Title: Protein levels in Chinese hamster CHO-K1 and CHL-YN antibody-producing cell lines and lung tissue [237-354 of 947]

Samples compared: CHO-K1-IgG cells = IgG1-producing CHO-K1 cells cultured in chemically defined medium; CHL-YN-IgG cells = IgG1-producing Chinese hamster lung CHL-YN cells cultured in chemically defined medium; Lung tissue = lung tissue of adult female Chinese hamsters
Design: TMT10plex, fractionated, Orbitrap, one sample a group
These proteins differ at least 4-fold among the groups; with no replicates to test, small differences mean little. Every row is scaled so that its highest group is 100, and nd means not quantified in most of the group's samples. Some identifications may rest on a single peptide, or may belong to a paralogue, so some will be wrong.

ERE77761.1 putative fermitin family isoform 1	CHO-K1-IgG cells = 7, CHL-YN-IgG cells = 7, Lung tissue = 100
XP_027265932.1 ras-related protein R-Ras2 isoform X2	CHO-K1-IgG cells = 35, CHL-YN-IgG cells = 23, Lung tissue = 100
XP_035309784.1 hereditary hemochromatosis protein homolog isoform X2	CHO-K1-IgG cells = 4, CHL-YN-IgG cells = 4, Lung tissue = 100
EGW11840.1 Non-muscle caldesmon	CHO-K1-IgG cells = 22, CHL-YN-IgG cells = 22, Lung tissue = 100
XP_027273186.1 protein Niban 1	CHO-K1-IgG cells = 73, CHL-YN-IgG cells = 17, Lung tissue = 100
XP_027267733.1 histone H2AX	CHO-K1-IgG cells = 23, CHL-YN-IgG cells = 19, Lung tissue = 100
XP_016834089.1 AMP deaminase 3 isoform X1	CHO-K1-IgG cells = 100, CHL-YN-IgG cells = 11, Lung tissue = 49
XP_027275535.1 adseverin isoform X1	CHO-K1-IgG cells = 5, CHL-YN-IgG cells = 6, Lung tissue = 100
XP_027288799.1 protein diaphanous homolog 2 isoform X5	CHO-K1-IgG cells = 22, CHL-YN-IgG cells = 68, Lung tissue = 100
XP_027246378.1 dehydrogenase/reductase SDR family member 4 isoform X2	CHO-K1-IgG cells = 11, CHL-YN-IgG cells = 46, Lung tissue = 100
ERE66981.1 LIM and cysteine-rich domain protein 1	CHO-K1-IgG cells = 4, CHL-YN-IgG cells = 5, Lung tissue = 100
XP_027280758.1 Na(+)/H(+) exchange regulatory cofactor NHE-RF2 isoform X2	CHO-K1-IgG cells = 9, CHL-YN-IgG cells = 12, Lung tissue = 100
ERE77362.1 cysteine and glycine-rich protein 3	CHO-K1-IgG cells = 2, CHL-YN-IgG cells = 3, Lung tissue = 100
XP_027254202.1 voltage-gated potassium channel subunit beta-2 isoform X3	CHO-K1-IgG cells = 100, CHL-YN-IgG cells = 18, Lung tissue = 46
ERE65672.1 high mobility group protein B3-like protein	CHO-K1-IgG cells = 18, CHL-YN-IgG cells = 100, Lung tissue = 62
ERE72239.1 perilipin-3	CHO-K1-IgG cells = 62, CHL-YN-IgG cells = 8, Lung tissue = 100
ERE73327.1 interferon-activable protein	CHO-K1-IgG cells = 19, CHL-YN-IgG cells = 10, Lung tissue = 100
XP_027263694.1 beta major globin chain isoform X2	CHO-K1-IgG cells = 9, CHL-YN-IgG cells = 9, Lung tissue = 100
ERE66870.1 GTPase IMAP family member 8	CHO-K1-IgG cells = 3, CHL-YN-IgG cells = 4, Lung tissue = 100
XP_003505872.3 membrane-associated guanylate kinase, WW and PDZ domain-containing protein 3 isoform X1	CHO-K1-IgG cells = 23, CHL-YN-IgG cells = 12, Lung tissue = 100
XP_027243761.2 ubiquitin-40S ribosomal protein S27a isoform X2	CHO-K1-IgG cells = 60, CHL-YN-IgG cells = 100, Lung tissue = 18
XP_035316290.1 centromere protein V isoform X1	CHO-K1-IgG cells = 18, CHL-YN-IgG cells = 44, Lung tissue = 100
XP_027265188.1 ras-related protein Ral-A	CHO-K1-IgG cells = 34, CHL-YN-IgG cells = 17, Lung tissue = 100
XP_027272363.1 laminin subunit beta-3	CHO-K1-IgG cells = 9, CHL-YN-IgG cells = 11, Lung tissue = 100
EGV96121.1 Histone H4	CHO-K1-IgG cells = 8, CHL-YN-IgG cells = 10, Lung tissue = 100
XP_027274780.1 junctional adhesion molecule A	CHO-K1-IgG cells = 3, CHL-YN-IgG cells = 3, Lung tissue = 100
XP_027287256.2 oxidation resistance protein 1 isoform X3	CHO-K1-IgG cells = 13, CHL-YN-IgG cells = 16, Lung tissue = 100
ERE75504.1 heparin cofactor 2-like protein	CHO-K1-IgG cells = 10, CHL-YN-IgG cells = 8, Lung tissue = 100
XP_027288633.1 SH3 domain-binding glutamic acid-rich-like protein	CHO-K1-IgG cells = 75, CHL-YN-IgG cells = 23, Lung tissue = 100
XP_027281904.1 EH domain-containing protein 3 isoform X1	CHO-K1-IgG cells = 9, CHL-YN-IgG cells = 7, Lung tissue = 100
ERE71256.1 argininosuccinate synthase-like protein	CHO-K1-IgG cells = 4, CHL-YN-IgG cells = 5, Lung tissue = 100
EGW12805.1 Ig gamma-3 chain C region	CHO-K1-IgG cells = 9, CHL-YN-IgG cells = 8, Lung tissue = 100
ERE78435.1 nidogen-1-like protein	CHO-K1-IgG cells = 21, CHL-YN-IgG cells = 17, Lung tissue = 100
XP_035305085.1 apolipoprotein C-I isoform X2	CHO-K1-IgG cells = 6, CHL-YN-IgG cells = 6, Lung tissue = 100
QPP11370.1 gag polyprotein	CHO-K1-IgG cells = 100, CHL-YN-IgG cells = 16, Lung tissue = 38
XP_035303462.1 hyaluronan mediated motility receptor isoform X1	CHO-K1-IgG cells = 48, CHL-YN-IgG cells = 100, Lung tissue = 24
EGW05606.1 Sarcalumenin, partial	CHO-K1-IgG cells = 8, CHL-YN-IgG cells = 8, Lung tissue = 100
XP_027288539.1 glycerol kinase isoform X1	CHO-K1-IgG cells = 10, CHL-YN-IgG cells = 38, Lung tissue = 100
XP_027284129.1 CD9 antigen isoform X3	CHO-K1-IgG cells = 2, CHL-YN-IgG cells = 4, Lung tissue = 100
XP_035300125.1 collagen alpha-6(VI) chain	CHO-K1-IgG cells = 5, CHL-YN-IgG cells = 5, Lung tissue = 100
XP_035304954.1 GTPase IMAP family member 9	CHO-K1-IgG cells = 5, CHL-YN-IgG cells = 5, Lung tissue = 100
ERE87221.1 paladin-like protein	CHO-K1-IgG cells = 5, CHL-YN-IgG cells = 5, Lung tissue = 100
XP_027260431.2 mitogen-activated protein kinase 3 isoform X2	CHO-K1-IgG cells = 31, CHL-YN-IgG cells = 21, Lung tissue = 100
XP_027268321.1 CD166 antigen isoform X2	CHO-K1-IgG cells = 48, CHL-YN-IgG cells = 9, Lung tissue = 100
XP_035309138.1 inter-alpha-trypsin inhibitor heavy chain H1 isoform X1	CHO-K1-IgG cells = 5, CHL-YN-IgG cells = 5, Lung tissue = 100
XP_027245460.1 dedicator of cytokinesis protein 9 isoform X2	CHO-K1-IgG cells = 44, CHL-YN-IgG cells = 18, Lung tissue = 100
XP_027285497.1 aquaporin-1	CHO-K1-IgG cells = 4, CHL-YN-IgG cells = 4, Lung tissue = 100
XP_035302283.1 elongation factor 1-alpha 2	CHO-K1-IgG cells = 11, CHL-YN-IgG cells = 10, Lung tissue = 100
XP_027283333.1 septin-8 isoform X5	CHO-K1-IgG cells = 22, CHL-YN-IgG cells = 9, Lung tissue = 100
XP_003497317.1 vitamin K-dependent protein S	CHO-K1-IgG cells = 100, CHL-YN-IgG cells = 24, Lung tissue = 83
ERE73713.1 Immunoglobulin V-set containing protein	CHO-K1-IgG cells = 3, CHL-YN-IgG cells = 3, Lung tissue = 100
XP_027273235.1 complement factor H isoform X2	CHO-K1-IgG cells = 5, CHL-YN-IgG cells = 5, Lung tissue = 100
ERE69706.1 cathepsin Z	CHO-K1-IgG cells = 100, CHL-YN-IgG cells = 6, Lung tissue = 29
XP_027243731.1 acylphosphatase-2 isoform X2	CHO-K1-IgG cells = 14, CHL-YN-IgG cells = 11, Lung tissue = 100
XP_027280173.1 medium-chain acyl-CoA ligase ACSF2, mitochondrial isoform X1	CHO-K1-IgG cells = 100, CHL-YN-IgG cells = 19, Lung tissue = 59
XP_035300722.1 serpin B10 isoform X3	CHO-K1-IgG cells = 5, CHL-YN-IgG cells = 6, Lung tissue = 100
XP_027287475.1 arf-GAP with SH3 domain, ANK repeat and PH domain-containing protein 1 isoform X3	CHO-K1-IgG cells = 100, CHL-YN-IgG cells = 16, Lung tissue = 64
ERE67526.1 myosin-Ig	CHO-K1-IgG cells = 7, CHL-YN-IgG cells = 18, Lung tissue = 100
XP_027260649.1 angiotensinogen	CHO-K1-IgG cells = 18, CHL-YN-IgG cells = 100, Lung tissue = 75
ERE73640.1 glutamine synthetase-like protein	CHO-K1-IgG cells = 16, CHL-YN-IgG cells = 100, Lung tissue = 37
XP_027248597.1 glutathione S-transferase alpha-3 isoform X1	CHO-K1-IgG cells = 9, CHL-YN-IgG cells = 7, Lung tissue = 100
XP_035300601.1 immunoglobulin lambda-1 light chain-like isoform X2	CHO-K1-IgG cells = 6, CHL-YN-IgG cells = 5, Lung tissue = 100
XP_003497018.1 collagen alpha-2(I) chain isoform X1	CHO-K1-IgG cells = 3, CHL-YN-IgG cells = 4, Lung tissue = 100
XP_007652845.1 beta-arrestin-1 isoform X1	CHO-K1-IgG cells = 100, CHL-YN-IgG cells = 21, Lung tissue = 68
XP_027264305.1 serine/threonine-protein kinase MRCK gamma isoform X3	CHO-K1-IgG cells = 10, CHL-YN-IgG cells = 12, Lung tissue = 100
EGV92345.1 Lethal(2) giant larvae protein-like 2	CHO-K1-IgG cells = 9, CHL-YN-IgG cells = 11, Lung tissue = 100
XP_027276510.1 ras-related protein R-Ras isoform X1	CHO-K1-IgG cells = 33, CHL-YN-IgG cells = 17, Lung tissue = 100
ERE77133.1 putative transmembrane protein C9orf46 like protein	CHO-K1-IgG cells = 23, CHL-YN-IgG cells = 100, Lung tissue = 54
XP_035296302.1 nesprin-1 isoform X1	CHO-K1-IgG cells = 32, CHL-YN-IgG cells = 24, Lung tissue = 100
ERE80640.1 nebulette-like protein	CHO-K1-IgG cells = 5, CHL-YN-IgG cells = 6, Lung tissue = 100
XP_035294655.1 phosphatase and actin regulator 2 isoform X2	CHO-K1-IgG cells = 6, CHL-YN-IgG cells = 6, Lung tissue = 100
ERE85990.1 40S ribosomal protein S20-like protein	CHO-K1-IgG cells = 63, CHL-YN-IgG cells = 100, Lung tissue = 23
ERE66191.1 solute carrier family 2, facilitated glucose transporter member 3-like protein	CHO-K1-IgG cells = 9, CHL-YN-IgG cells = 12, Lung tissue = 100
ERE71210.1 syntaxin-binding protein 1	CHO-K1-IgG cells = 49, CHL-YN-IgG cells = 20, Lung tissue = 100
XP_007646476.1 amphiphysin isoform X1	CHO-K1-IgG cells = 5, CHL-YN-IgG cells = 6, Lung tissue = 100
XP_035304205.1 alpha-2-antiplasmin	CHO-K1-IgG cells = 9, CHL-YN-IgG cells = 8, Lung tissue = 100
XP_027252098.2 SH3 and multiple ankyrin repeat domains protein 3 isoform X2	CHO-K1-IgG cells = 10, CHL-YN-IgG cells = 10, Lung tissue = 100
XP_035297574.1 liver carboxylesterase 1 isoform X2	CHO-K1-IgG cells = 100, CHL-YN-IgG cells = 12, Lung tissue = 52
ERE76132.1 lipoma-preferred partner-like protein	CHO-K1-IgG cells = 21, CHL-YN-IgG cells = 21, Lung tissue = 100
XP_035307874.1 guanylate cyclase soluble subunit alpha-1 isoform X1	CHO-K1-IgG cells = 3, CHL-YN-IgG cells = 4, Lung tissue = 100
XP_035305456.1 epidermal growth factor receptor kinase substrate 8-like protein 1 isoform X2	CHO-K1-IgG cells = 8, CHL-YN-IgG cells = 9, Lung tissue = 100
ERE65104.1 Src homology-3 domain containing protein	CHO-K1-IgG cells = 35, CHL-YN-IgG cells = 24, Lung tissue = 100
ERE66796.1 rho GTPase-activating protein 25	CHO-K1-IgG cells = 18, CHL-YN-IgG cells = 6, Lung tissue = 100
ERE65920.1 motile sperm domain-containing protein 2	CHO-K1-IgG cells = 44, CHL-YN-IgG cells = 18, Lung tissue = 100
XP_027261751.1 NAD(P)H dehydrogenase [quinone] 1	CHO-K1-IgG cells = 100, CHL-YN-IgG cells = 16, Lung tissue = 51
XP_003495308.1 tRNA (adenine(58)-N(1))-methyltransferase non-catalytic subunit TRM6 isoform X1	CHO-K1-IgG cells = 75, CHL-YN-IgG cells = 100, Lung tissue = 23
ERE91209.1 LIM domain-binding protein 3 isoform 2	CHO-K1-IgG cells = 3, CHL-YN-IgG cells = 3, Lung tissue = 100
XP_035297069.1 myomesin-1 isoform X3	CHO-K1-IgG cells = 6, CHL-YN-IgG cells = 6, Lung tissue = 100
XP_035307804.1 integrin beta-2	CHO-K1-IgG cells = 6, CHL-YN-IgG cells = 5, Lung tissue = 100
XP_035307499.1 heat shock 70 kDa protein 4L isoform X1	CHO-K1-IgG cells = 7, CHL-YN-IgG cells = 12, Lung tissue = 100
XP_027245682.1 serum paraoxonase/arylesterase 1	CHO-K1-IgG cells = 9, CHL-YN-IgG cells = 10, Lung tissue = 100
XP_027249706.1 FERM, ARHGEF and pleckstrin domain-containing protein 1 isoform X1	CHO-K1-IgG cells = 9, CHL-YN-IgG cells = 8, Lung tissue = 100
EGV96758.1 Integrin beta-3	CHO-K1-IgG cells = 5, CHL-YN-IgG cells = 6, Lung tissue = 100
XP_035304915.1 murinoglobulin-1-like isoform X2	CHO-K1-IgG cells = 11, CHL-YN-IgG cells = 12, Lung tissue = 100
ERE70849.1 erythrocyte membrane protein band 4.2	CHO-K1-IgG cells = 12, CHL-YN-IgG cells = 10, Lung tissue = 100
XP_035300424.1 plastin-1	CHO-K1-IgG cells = 5, CHL-YN-IgG cells = 4, Lung tissue = 100
XP_027244527.1 antigen peptide transporter 1	CHO-K1-IgG cells = 43, CHL-YN-IgG cells = 23, Lung tissue = 100
ERE66446.1 von Willebrand factor	CHO-K1-IgG cells = 7, CHL-YN-IgG cells = 6, Lung tissue = 100
EGV96617.1 Peripheral-type benzodiazepine receptor-associated protein 1	CHO-K1-IgG cells = 4, CHL-YN-IgG cells = 4, Lung tissue = 100
XP_035306529.1 integrin alpha-7 isoform X3	CHO-K1-IgG cells = 20, CHL-YN-IgG cells = 100, Lung tissue = 32
XP_027280087.1 integrin alpha-3 isoform X1	CHO-K1-IgG cells = 9, CHL-YN-IgG cells = 8, Lung tissue = 100
XP_027244293.1 estradiol 17-beta-dehydrogenase 11	CHO-K1-IgG cells = 9, CHL-YN-IgG cells = 4, Lung tissue = 100
ERE66336.1 vesicle-associated membrane protein 8	CHO-K1-IgG cells = 19, CHL-YN-IgG cells = 13, Lung tissue = 100
ERE87002.1 synaptopodin-2	CHO-K1-IgG cells = 17, CHL-YN-IgG cells = 13, Lung tissue = 100
ERE66162.1 endoplasmic reticulum-Golgi intermediate compartment protein 2	CHO-K1-IgG cells = 15, CHL-YN-IgG cells = 13, Lung tissue = 100
XP_027245262.1 annexin A8	CHO-K1-IgG cells = 21, CHL-YN-IgG cells = 100, Lung tissue = 47
XP_003511205.2 carboxylesterase 1F	CHO-K1-IgG cells = 100, CHL-YN-IgG cells = 11, Lung tissue = 16
XP_027274019.1 disheveled-associated activator of morphogenesis 1 isoform X3	CHO-K1-IgG cells = 16, CHL-YN-IgG cells = 15, Lung tissue = 100
XP_027265382.1 histone H1.1	CHO-K1-IgG cells = 4, CHL-YN-IgG cells = 5, Lung tissue = 100
XP_035305099.1 cytochrome P450 2F2 isoform X2	CHO-K1-IgG cells = 12, CHL-YN-IgG cells = 13, Lung tissue = 100
XP_035303645.1 cdc42 effector protein 4	CHO-K1-IgG cells = 22, CHL-YN-IgG cells = 28, Lung tissue = 100
XP_035303952.1 ATP-binding cassette sub-family A member 3	CHO-K1-IgG cells = 6, CHL-YN-IgG cells = 13, Lung tissue = 100
XP_027252351.1 aquaporin-5	CHO-K1-IgG cells = 8, CHL-YN-IgG cells = 8, Lung tissue = 100
XP_035307294.1 neurabin-1 isoform X2	CHO-K1-IgG cells = 9, CHL-YN-IgG cells = 9, Lung tissue = 100
XP_007646043.1 ornithine aminotransferase, mitochondrial	CHO-K1-IgG cells = 22, CHL-YN-IgG cells = 100, Lung tissue = 65
XP_027290629.1 four and a half LIM domains protein 1 isoform X1	CHO-K1-IgG cells = 14, CHL-YN-IgG cells = 8, Lung tissue = 100
XP_027261608.1 FH1/FH2 domain-containing protein 1 isoform X1	CHO-K1-IgG cells = 23, CHL-YN-IgG cells = 30, Lung tissue = 100
XP_027286368.1 protein phosphatase 1 regulatory subunit 14A isoform X2	CHO-K1-IgG cells = 3, CHL-YN-IgG cells = 2, Lung tissue = 100